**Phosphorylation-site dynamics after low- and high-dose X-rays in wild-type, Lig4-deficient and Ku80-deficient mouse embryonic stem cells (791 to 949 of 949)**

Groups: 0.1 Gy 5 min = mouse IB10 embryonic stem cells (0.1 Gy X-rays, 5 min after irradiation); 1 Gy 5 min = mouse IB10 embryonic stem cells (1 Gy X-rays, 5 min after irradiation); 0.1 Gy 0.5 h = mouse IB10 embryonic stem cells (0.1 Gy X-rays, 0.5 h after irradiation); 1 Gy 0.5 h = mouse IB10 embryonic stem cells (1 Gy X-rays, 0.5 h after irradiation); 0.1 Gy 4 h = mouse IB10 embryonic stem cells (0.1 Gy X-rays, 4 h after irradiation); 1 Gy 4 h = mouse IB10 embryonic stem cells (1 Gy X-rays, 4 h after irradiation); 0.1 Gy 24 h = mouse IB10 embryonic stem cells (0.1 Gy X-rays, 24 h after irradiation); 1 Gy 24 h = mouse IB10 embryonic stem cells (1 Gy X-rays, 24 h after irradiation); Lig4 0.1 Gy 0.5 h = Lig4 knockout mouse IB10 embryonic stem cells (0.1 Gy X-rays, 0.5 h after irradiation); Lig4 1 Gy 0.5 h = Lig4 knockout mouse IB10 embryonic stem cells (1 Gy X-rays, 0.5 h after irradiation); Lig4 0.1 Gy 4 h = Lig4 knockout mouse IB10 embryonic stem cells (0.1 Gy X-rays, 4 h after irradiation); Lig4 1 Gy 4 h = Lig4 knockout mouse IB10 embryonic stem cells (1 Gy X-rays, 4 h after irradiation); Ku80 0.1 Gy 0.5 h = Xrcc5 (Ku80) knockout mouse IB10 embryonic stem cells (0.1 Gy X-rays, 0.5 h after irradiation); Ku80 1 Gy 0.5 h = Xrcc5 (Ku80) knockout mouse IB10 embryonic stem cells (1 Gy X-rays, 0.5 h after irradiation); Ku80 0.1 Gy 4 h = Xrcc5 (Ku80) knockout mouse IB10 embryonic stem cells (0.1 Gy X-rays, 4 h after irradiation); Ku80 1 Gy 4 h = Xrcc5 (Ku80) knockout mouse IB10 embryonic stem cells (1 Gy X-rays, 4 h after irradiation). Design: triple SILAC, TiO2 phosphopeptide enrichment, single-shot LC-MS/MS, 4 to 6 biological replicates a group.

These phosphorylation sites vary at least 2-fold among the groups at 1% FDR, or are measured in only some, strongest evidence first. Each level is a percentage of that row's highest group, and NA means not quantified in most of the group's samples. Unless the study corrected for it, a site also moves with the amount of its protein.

gene	site	protein id	protein name	0.1 Gy 5 min	1 Gy 5 min	0.1 Gy 0.5 h	1 Gy 0.5 h	0.1 Gy 4 h	1 Gy 4 h	0.1 Gy 24 h	1 Gy 24 h	Lig4 0.1 Gy 0.5 h	Lig4 1 Gy 0.5 h	Lig4 0.1 Gy 4 h	Lig4 1 Gy 4 h	Ku80 0.1 Gy 0.5 h	Ku80 1 Gy 0.5 h	Ku80 0.1 Gy 4 h	Ku80 1 Gy 4 h
Ect2	T373	UID133618	Protein ECT2	57	60	57	45	82	69	67	86	75	92	NA	NA	80	100	91	86
Akap10	S52	UID10087	A-kinase anchor protein 10, mitochondrial	54	61	46	54	50	58	37	47	59	59	67	84	65	57	71	100
Casc3	S115	UID16604	Protein CASC3	63	40	NA	NA	64	55	46	52	60	75	NA	NA	50	71	82	100
Fzr1	T32	UID205249	Fizzy-related protein homolog	48	40	80	80	99	100	NA	NA	NA	NA	NA	NA	NA	NA	NA	NA
Tmem63b	S114	UID91265	CSC1-like protein 2	49	39	37	41	63	45	69	66	46	51	NA	NA	NA	NA	62	100
Znf106	S973	UID112384	Zinc finger protein 106	100	93	NA	NA	NA	NA	NA	NA	49	49	NA	NA	NA	NA	38	40
UID28819	S17	UID28819		49	46	NA	NA	71	66	64	68	71	95	80	83	97	92	98	100
Rsf1	S350	UID23742		NA	NA	NA	NA	40	52	37	46	35	100	37	35	NA	NA	NA	NA
Slc9a1	S707	UID48514	Sodium/hydrogen exchanger 1	60	51	54	43	66	83	100	88	55	50	60	62	62	55	63	69
Slc2a3	S482	UID42478	Solute carrier family 2, facilitated glucose transporter member 3	60	52	45	44	65	100	53	51	50	49	65	97	74	62	74	77
Rrp1b	S405	UID54139	Ribosomal RNA processing protein 1 homolog B	85	100	81	65	65	81	93	72	NA	NA	49	34	51	53	NA	NA
Tns3	S1436	UID48074	Tensin-3	78	82	97	100	91	83	49	52	90	91	99	84	87	91	91	82
Fnbp4	S553	UID2650	Formin-binding protein 4	85	65	72	83	44	53	95	93	95	98	97	82	99	100	100	99
Sh2d3c	S435	UID56246	SH2 domain-containing protein 3C	NA	NA	100	92	89	82	86	75	49	69	57	65	53	64	73	59
Lrrc47	S430	UID36943	Leucine-rich repeat-containing protein 47	NA	NA	NA	NA	100	43	71	76	78	91	81	42	100	93	82	52
Pias1	S488	UID112479	E3 SUMO-protein ligase PIAS1	55	43	68	63	100	72	55	61	NA	NA	NA	NA	NA	NA	NA	NA
Eef2k	S70	UID97640	Eukaryotic elongation factor 2 kinase	77	62	70	54	65	75	100	70	49	55	NA	NA	52	58	74	89
Trim24	S655	UID49015	Transcription intermediary factor 1-alpha	96	86	58	47	83	95	100	69	60	57	66	65	57	60	62	51
Mid1ip1	S71	UID109148	Mid1-interacting protein 1	82	100	39	49	49	64	NA	NA	55	65	63	77	42	57	54	56
Esyt2	S679	UID98772	Extended synaptotagmin-2	54	53	46	47	46	45	49	44	100	55	57	61	50	46	46	50
Fam208b	S1990	UID29842	Protein FAM208B	NA	NA	86	100	NA	NA	51	53	55	60	58	49	53	52	56	43
Pprc1	S1059	UID45956	Peroxisome proliferator-activated receptor gamma coactivator-related protein 1	52	56	54	63	NA	NA	44	46	83	49	70	68	NA	NA	85	100
Sik3	T221	UID62024	Serine/threonine-protein kinase SIK3	NA	NA	NA	NA	NA	NA	NA	NA	61	100	NA	NA	55	48	41	35
Phf14	T280	UID137916	PHD finger protein 14	80	100	64	49	55	67	95	92	NA	NA	NA	NA	NA	NA	NA	NA
Cep55	T422	UID131613	Centrosomal protein of 55 kDa	67	66	NA	NA	68	62	100	98	57	61	NA	NA	80	94	50	50
Ptma	S9	UID71434	Prothymosin alpha	60	77	75	49	60	77	100	81	NA	NA	NA	NA	NA	NA	NA	NA
Fcho2	S495	UID100978	F-BAR domain only protein 2	NA	NA	NA	NA	NA	NA	NA	NA	100	55	52	48	58	65	NA	NA
Cenpu	S182	UID88578	Centromere protein U	58	58	49	51	60	49	100	85	50	50	48	56	59	57	62	81
Nacc1	S481	UID110065	Nucleus accumbens-associated protein 1	NA	NA	73	57	75	100	89	100	61	60	55	83	50	36	56	66
Srrm1	S476	UID23221	Serine/arginine repetitive matrix protein 1	100	70	79	69	NA	NA	41	65	NA	NA	NA	NA	NA	NA	NA	NA
Akap12	S22	UID80919	A-kinase anchor protein 12	NA	NA	NA	NA	NA	NA	37	42	54	61	70	100	NA	NA	51	50
Rsl1d1	S326	UID52086	Ribosomal L1 domain-containing protein 1	62	68	70	66	84	85	61	68	100	85	82	37	80	81	75	67
Zc3hc1	S367	UID104095	Nuclear-interacting partner of ALK	60	68	75	78	53	79	100	77	49	51	NA	NA	46	39	45	40
Mybbp1a	S1323	UID109761	Myb-binding protein 1A	79	74	67	55	79	58	55	67	100	75	77	41	70	74	61	50
Ep400	S850	UID98222	E1A-binding protein p400	71	100	39	44	47	53	47	48	52	56	51	84	57	64	49	75
Mybbp1a	S1329	UID109763	Myb-binding protein 1A	68	74	67	55	79	58	55	66	100	75	71	41	70	73	61	50
Palb2	S467	UID114672	Partner and localizer of BRCA2	47	56	60	77	54	100	NA	NA	NA	NA	NA	NA	NA	NA	NA	NA
Phf14	S283	UID115602	PHD finger protein 14	80	100	64	49	56	67	95	92	NA	NA	NA	NA	NA	NA	NA	NA
Sbno1	S792	UID14001	Protein strawberry notch homolog 1	NA	NA	NA	NA	NA	NA	84	100	55	59	63	45	60	55	51	43
Dot1l	S1094	UID93169	Histone-lysine N-methyltransferase, H3 lysine-79 specific	77	67	88	84	90	75	100	93	68	68	53	49	73	67	55	55
Dus3l	T260	UID128102	tRNA-dihydrouridine(47) synthase	55	47	76	86	69	63	58	89	100	88	84	77	92	84	81	83
Map1b	S1151	UID37260	Microtubule-associated protein 1B	NA	NA	NA	NA	NA	NA	85	70	93	100	74	76	NA	NA	84	42
Epha2	S902	UID98366	Ephrin type-A receptor 2	51	54	100	92	86	99	83	85	49	61	55	51	61	54	47	47
Mcm4	S26	UID108746	DNA replication licensing factor MCM4	NA	NA	NA	NA	NA	NA	NA	NA	95	74	100	38	79	76	79	63
Lmnb1	S17	UID178205	Lamin-B1	60	66	59	52	72	46	53	64	98	88	86	46	70	100	66	59
Dot1l	S1105	UID93171	Histone-lysine N-methyltransferase, H3 lysine-79 specific	77	70	89	84	90	75	100	93	70	70	53	49	73	67	55	55
Map4k4	S616	UID72233	Mitogen-activated protein kinase kinase kinase kinase 4	80	56	86	84	91	66	36	80	65	73	84	87	67	62	100	79
Mtus1	S1204	UID74414	Microtubule-associated tumor suppressor 1 homolog	62	86	49	59	48	52	57	62	62	66	65	100	51	62	61	61
Nefh	S769	UID39856	Neurofilament heavy polypeptide	81	100	48	73	60	91	83	86	82	81	77	85	97	90	74	99
Snx2	S94	UID125654	Sorting nexin-2	92	100	93	96	73	96	98	90	79	76	81	49	92	99	82	70
Ube4b	S23	UID197275	Ubiquitin conjugation factor E4 B	57	58	61	52	59	66	48	63	60	76	NA	NA	100	60	43	38
Bin1	S298	UID86003	Myc box-dependent-interacting protein 1	44	53	71	39	NA	NA	76	79	88	80	78	77	100	88	86	88
Dgcr14	S296	UID21749	Protein DGCR14	NA	NA	100	86	47	77	NA	NA	39	52	NA	NA	NA	NA	NA	NA
Mark3	S419	UID37791	MAP/microtubule affinity-regulating kinase 3	NA	NA	NA	NA	NA	NA	NA	NA	43	40	48	43	100	66	46	47
Rai14	S385	UID197005	Ankycorbin	NA	NA	NA	NA	NA	NA	NA	NA	93	100	NA	NA	87	66	39	42
Eras	S13	UID98540		42	41	67	71	100	73	46	64	NA	NA	NA	NA	46	52	NA	NA
Mybl2	T408	UID136483	Myb-related protein B	NA	NA	NA	NA	44	44	42	45	54	46	55	100	51	43	61	57
Zdbf2	S1012	UID118723	DBF4-type zinc finger-containing protein 2 homolog	NA	NA	NA	NA	NA	NA	NA	NA	49	80	NA	NA	100	91	95	100
Hmgn1	S24	UID104917	Non-histone chromosomal protein HMG-14	NA	NA	60	51	99	72	NA	NA	100	79	65	39	75	70	57	49
Gtf3c2	S163	UID20887	General transcription factor 3C polypeptide 2	56	54	47	69	54	60	43	48	85	75	74	76	100	72	82	92
Phldb2	S465	UID45019	Pleckstrin homology-like domain family B member 2	NA	NA	NA	NA	NA	NA	75	47	82	80	82	90	100	92	92	90
Prrc2c	S1217	UID71917	Protein PRRC2C	NA	NA	62	73	78	72	39	49	NA	NA	69	100	82	84	NA	NA
Fam122a	S144	UID100278	Protein FAM122A	60	63	66	73	80	74	50	74	98	100	88	94	83	77	83	87
Mtus1	S1208	UID74416	Microtubule-associated tumor suppressor 1 homolog	62	86	55	60	48	52	57	62	59	66	65	100	56	61	61	63
Chd1	S1038	UID18321	Chromodomain-helicase-DNA-binding protein 1	NA	NA	NA	NA	NA	NA	75	100	76	73	65	49	69	67	57	52
Tcf20	S567	UID197066	Transcription factor 20	41	54	53	56	58	57	100	69	NA	NA	NA	NA	NA	NA	NA	NA
Kmt2d	S2299	UID1142	Histone-lysine N-methyltransferase	55	48	48	53	76	60	67	65	65	70	68	100	62	54	83	81
Mplkip	S46	UID38712	M-phase-specific PLK1-interacting protein	NA	NA	52	74	100	71	44	62	77	67	70	89	77	72	NA	NA
Esyt1	S951	UID28048	Extended synaptotagmin-1	NA	NA	NA	NA	100	51	NA	NA	76	76	68	38	NA	NA	NA	NA
Tcof1	T803	UID64401	Treacle protein	65	59	NA	NA	82	54	48	57	72	77	80	75	84	68	84	100
Rsl1d1	S408	UID122796	Ribosomal L1 domain-containing protein 1	69	67	79	75	84	64	69	74	96	100	81	43	87	96	70	56
Tanc1	S60	UID96657	Protein TANC1	67	82	79	87	78	82	40	50	100	94	83	91	80	90	96	88
Hdlbp	S944	UID33844	Vigilin	71	73	64	63	60	51	93	100	NA	NA	NA	NA	NA	NA	68	48
Cgnl1	S203	UID84767	Cingulin-like protein 1	75	64	100	93	100	85	77	83	NA	NA	NA	NA	50	62	67	64
Ftsj3	S679	UID30837	pre-rRNA processing protein FTSJ3	57	49	61	55	72	55	71	100	72	65	60	43	67	65	65	56
Brsk1	S399	UID86504	Serine/threonine-protein kinase BRSK1	92	100	67	74	70	71	80	95	92	69	NA	NA	84	49	NA	NA
Bckdha	S340	UID85756	2-oxoisovalerate dehydrogenase subunit alpha, mitochondrial	NA	NA	NA	NA	NA	NA	49	61	84	84	NA	NA	69	92	77	100
Ndrg2	S335	UID181132	Protein NDRG2	64	45	100	66	84	71	51	47	NA	NA	NA	NA	NA	NA	NA	NA
Cgnl1	S199	UID84766	Cingulin-like protein 1	75	64	100	93	100	85	73	83	NA	NA	NA	NA	50	62	67	64
Esco2	S309	UID27993	N-acetyltransferase ESCO2	NA	NA	NA	NA	NA	NA	99	100	57	75	65	46	46	55	42	42
Exo1	S737	UID28150	Exonuclease 1	53	46	55	100	64	91	NA	NA	NA	NA	NA	NA	NA	NA	NA	NA
Grb10	S50	UID13325	Growth factor receptor-bound protein 10	82	100	42	74	46	59	90	53	NA	NA	NA	NA	NA	NA	NA	NA
Ptpn13	S901	UID102424	Tyrosine-protein phosphatase non-receptor type 13	72	55	100	83	93	75	63	60	NA	NA	NA	NA	53	49	55	61
Ric1	T995	UID133600	RAB6A-GEF complex partner protein 1	NA	NA	NA	NA	NA	NA	50	47	NA	NA	54	78	64	54	75	100
Supt5h	T656	UID137046	Transcription elongation factor SPT5	NA	NA	50	55	NA	NA	NA	NA	86	77	100	92	NA	NA	85	93
Slc4a7	T1048	UID134184	Anion exchange protein	NA	NA	NA	NA	NA	NA	NA	NA	100	93	62	45	NA	NA	NA	NA
Kif20a	S7	UID177453	Kinesin-like protein KIF20A	68	78	NA	NA	NA	NA	80	100	77	79	91	43	95	82	74	47
H2afx	S122	UID33297	Histone H2AX	81	100	54	61	53	49	62	54	NA	NA	NA	NA	50	54	NA	NA
Hdgfrp2	T591	UID64483	Hepatoma-derived growth factor-related protein 2	NA	NA	NA	NA	46	72	79	100	NA	NA	NA	NA	NA	NA	NA	NA
Sipa1l1	S1626	UID123121	Signal-induced proliferation-associated 1-like protein 1	NA	NA	NA	NA	NA	NA	46	47	64	68	60	100	61	62	59	63
Whsc1l1	S557	UID20574	Histone-lysine N-methyltransferase	100	73	NA	NA	NA	NA	NA	NA	54	53	55	46	NA	NA	NA	NA
Mapk7	S721	UID108370	Mitogen-activated protein kinase 7	100	75	66	49	82	88	NA	NA	NA	NA	NA	NA	NA	NA	NA	NA
Set	S62	UID55715	Protein SET	NA	NA	NA	NA	NA	NA	NA	NA	NA	NA	NA	NA	44	53	50	100
Ythdc2	S1236	UID84684	Probable ATP-dependent RNA helicase YTHDC2	NA	NA	NA	NA	NA	NA	45	57	NA	NA	NA	NA	NA	NA	100	91
UID4356	S2	UID4356		NA	NA	55	62	42	47	100	84	NA	NA	NA	NA	NA	NA	NA	NA
Zdhhc5	S693	UID124554	Palmitoyltransferase ZDHHC5	NA	NA	92	83	87	100	NA	NA	62	59	70	67	NA	NA	67	47
Pcm1	S423	UID44350	Pericentriolar material 1 protein	60	57	NA	NA	44	49	57	51	49	59	50	53	55	45	59	100
Gab1	S251	UID75123	GRB2-associated-binding protein 1	74	87	91	90	77	89	100	97	49	83	NA	NA	78	87	77	64
Ints12	S127	UID35046	Integrator complex subunit 12	62	62	51	44	44	42	67	58	NA	NA	NA	NA	70	71	95	100
Zfp318	S2206	UID12931	Zinc finger protein 318	76	83	43	43	66	72	75	74	74	74	74	100	69	73	71	75
Cdyl	S162	UID17710	Chromodomain Y-like protein	49	44	43	44	44	41	50	50	NA	NA	100	57	NA	NA	64	64
Lmnb2	S403	UID36806	Lamin-B2	60	44	100	85	70	59	NA	NA	NA	NA	NA	NA	NA	NA	NA	NA
Fbxo30	S383	UID30177	F-box only protein 30	NA	NA	NA	NA	NA	NA	NA	NA	65	63	46	68	45	40	78	100
Epha2	S571	UID27647	Ephrin type-A receptor 2	45	53	71	100	66	73	53	64	58	63	60	62	62	68	68	69
Foxk1	S414	UID101344	Forkhead box protein K1	67	73	88	100	57	68	98	69	45	50	55	56	50	57	57	63
Nfatc4	S213	UID110757	Nuclear factor of activated T-cells, cytoplasmic 4	45	70	NA	NA	100	72	96	74	NA	NA	NA	NA	81	73	73	56
Zdhhc5	S694	UID124555	Palmitoyltransferase ZDHHC5	77	100	NA	NA	NA	NA	78	70	59	51	57	47	50	60	52	58
Ptpn12	S748	UID42574	Tyrosine-protein phosphatase non-receptor type 12	NA	NA	NA	NA	NA	NA	NA	NA	82	86	81	52	100	85	81	46
Zbtb21	S434	UID95522		NA	NA	83	97	59	72	48	63	NA	NA	NA	NA	87	100	NA	NA
Srrm2	S1278	UID122439	Serine/arginine repetitive matrix protein 2	85	88	99	100	94	87	87	97	66	71	57	51	61	63	50	49
Pum2	S181	UID46522	Pumilio homolog 2	45	47	44	47	42	44	46	44	44	52	47	45	100	45	46	45
Hmmr	S20	UID34225	Hyaluronan mediated motility receptor	64	73	79	69	91	81	61	100	89	96	70	41	75	91	71	77
Lrrfip2	T85	UID57183		NA	NA	55	45	NA	NA	94	100	NA	NA	NA	NA	NA	NA	NA	NA
Rif1	S2287	UID49923	Telomere-associated protein RIF1	62	63	91	74	NA	NA	71	86	82	88	100	48	87	100	88	84
Cdca2	S210	UID17438	Cell division cycle-associated protein 2	NA	NA	53	46	NA	NA	89	100	NA	NA	NA	NA	NA	NA	NA	NA
Znf106	S1410	UID41701	Zinc finger protein 106	NA	NA	NA	NA	NA	NA	100	49	NA	NA	NA	NA	NA	NA	NA	NA
Mcrs1	S89	UID108826	Microspherule protein 1	NA	NA	53	46	NA	NA	100	98	NA	NA	NA	NA	NA	NA	NA	NA
Nup188	S1727	UID111768	Nucleoporin NUP188 homolog	59	50	61	64	83	69	59	65	76	59	100	67	79	80	91	89
Ccny	T67	UID131364	Cyclin-Y	57	66	66	57	50	58	100	88	83	72	67	67	81	82	85	82
Srsf11	S217	UID25209		78	100	47	45	NA	NA	62	64	55	50	56	58	49	49	48	47
Shroom2	S1043	UID6955	Protein Shroom2	68	46	54	60	80	65	62	59	70	65	NA	NA	88	85	93	100
Ajuba	S246	UID80773	LIM domain-containing protein ajuba	NA	NA	NA	NA	NA	NA	100	92	72	67	77	47	73	66	67	56
Radil	S206	UID49244	Ras-associating and dilute domain-containing protein	69	53	69	64	59	49	100	94	73	100	NA	NA	NA	NA	NA	NA
Slc4a7	S247	UID29091	Anion exchange protein	NA	NA	85	78	NA	NA	100	91	63	63	61	49	57	62	57	51
Cbx5	S92	UID87517	Chromobox protein homolog 5	NA	NA	NA	NA	NA	NA	100	96	79	67	80	43	62	51	71	50
Kank3	S167	UID106321	KN motif and ankyrin repeat domain-containing protein 3	83	90	49	51	66	100	97	88	87	89	84	84	87	94	80	66
Bclaf1	S181	UID15177	Bcl-2-associated transcription factor 1	NA	NA	50	58	59	83	62	72	53	62	78	100	75	85	78	100
Huwe1	S2363	UID77082	E3 ubiquitin-protein ligase HUWE1	58	54	62	58	62	50	58	61	58	60	100	49	59	60	58	51
Sec16a	S1032	UID77395		70	59	73	91	58	59	45	55	87	84	NA	NA	100	87	94	91
Brsk1	S413	UID86506	Serine/threonine-protein kinase BRSK1	90	100	64	66	63	76	79	75	91	68	NA	NA	83	48	NA	NA
Terf2	S364	UID91036	Telomeric repeat-binding factor 2	97	92	92	96	98	70	86	90	95	93	89	44	95	100	91	62
Znf609	S803	UID52252	Zinc finger protein 609	NA	NA	48	56	NA	NA	45	56	62	61	84	74	65	53	96	100
Fam53b	S138	UID29899	Protein FAM53B	100	97	48	45	47	57	53	68	NA	NA	NA	NA	59	58	73	73
Sh2b3	S129	UID20945	SH2B adapter protein 3	94	95	95	100	86	99	NA	NA	46	47	NA	NA	NA	NA	NA	NA
Smarcad1	S39	UID73180	SWI/SNF-related matrix-associated actin-dependent regulator of chromatin subfamily A containing DEAD/H box 1	72	87	68	71	70	80	100	73	61	64	58	47	73	67	71	68
Rbm3	S143	UID41836	RNA-binding protein 3	NA	NA	NA	NA	NA	NA	80	94	100	97	83	47	82	78	71	55
Nop2	S768	UID97298	Probable 28S rRNA (cytosine-C(5))-methyltransferase	NA	NA	NA	NA	NA	NA	63	80	100	90	NA	NA	NA	NA	66	46
Mybl2	S424	UID109801	Myb-related protein B	55	54	56	59	65	50	NA	NA	77	64	75	100	57	49	53	75
UID308	S1331	UID308		95	90	98	100	NA	NA	52	58	60	65	NA	NA	50	65	46	52
Smarcad1	S37	UID73179	SWI/SNF-related matrix-associated actin-dependent regulator of chromatin subfamily A containing DEAD/H box 1	72	100	73	70	77	83	87	72	63	77	46	50	65	61	60	67
Sqstm1	S368	UID119805	Sequestosome-1	NA	NA	89	71	NA	NA	100	94	51	NA	NA	NA	NA	NA	56	50
Orc1	S332	UID41944	Origin recognition complex subunit 1	65	49	67	60	94	77	NA	NA	69	63	86	100	69	68	NA	NA
Akt1	S124	UID10323	RAC-alpha serine/threonine-protein kinase	NA	NA	NA	NA	49	66	62	75	100	97	NA	NA	NA	NA	97	83
M1ap	S518	UID107868	Meiosis 1 arrest protein	94	83	81	72	71	83	100	92	67	67	70	64	46	68	66	76
AU022751	S20	UID83517		NA	NA	NA	NA	46	54	80	100	54	58	56	50	70	68	55	59
Ect2	S888	UID97563	Protein ECT2	85	100	NA	NA	NA	NA	NA	NA	92	86	86	46	95	72	79	57
Sh3pxd2a	S1006	UID41809	SH3 and PX domain-containing protein 2A	76	71	61	80	64	59	46	50	100	74	NA	NA	NA	NA	92	51
Hnrnpa1	S365	UID34292	Heterogeneous nuclear ribonucleoprotein A1	73	78	69	77	58	75	100	97	49	64	61	67	NA	NA	63	51
Cenpf	S827	UID17829		NA	NA	NA	NA	NA	NA	NA	NA	58	56	75	100	47	55	92	92
Ralgps2	S308	UID943	Ras-specific guanine nucleotide-releasing factor RalGPS2	93	100	74	80	74	72	61	49	87	88	86	90	75	72	72	76
Mum1	S345	UID39005	PWWP domain-containing protein MUM1	NA	NA	NA	NA	NA	NA	NA	NA	69	55	81	49	100	73	64	53
Rab11fip1	S344	UID96340	Rab11 family-interacting protein 1	100	80	70	61	58	55	50	49	NA	NA	NA	NA	NA	NA	NA	NA
Nusap1	S152	UID41144	Nucleolar and spindle-associated protein 1	NA	NA	NA	NA	NA	NA	100	76	60	62	54	58	57	58	49	55
Fnip1	S261	UID101270	Folliculin-interacting protein 1	72	79	100	75	77	76	71	NA	85	83	68	50	73	78	75	61
Ndc1	S444	UID181086	Nucleoporin NDC1	62	69	64	57	80	57	49	55	NA	NA	83	54	100	75	NA	NA
Kat7	S64	UID35665	Histone acetyltransferase KAT7	NA	NA	NA	NA	NA	NA	57	62	53	100	49	64	NA	NA	NA	NA
Akap12	S505	UID10185	A-kinase anchor protein 12	90	78	59	61	54	49	60	54	86	62	75	76	79	100	78	80
Atxn2l	S388	UID12745	Ataxin-2-like protein	NA	NA	NA	NA	NA	NA	51	52	100	85	81	50	80	81	80	77
Usp15	S242	UID53621	Ubiquitin carboxyl-terminal hydrolase 15	83	89	99	91	100	69	91	94	84	89	85	50	90	88	81	58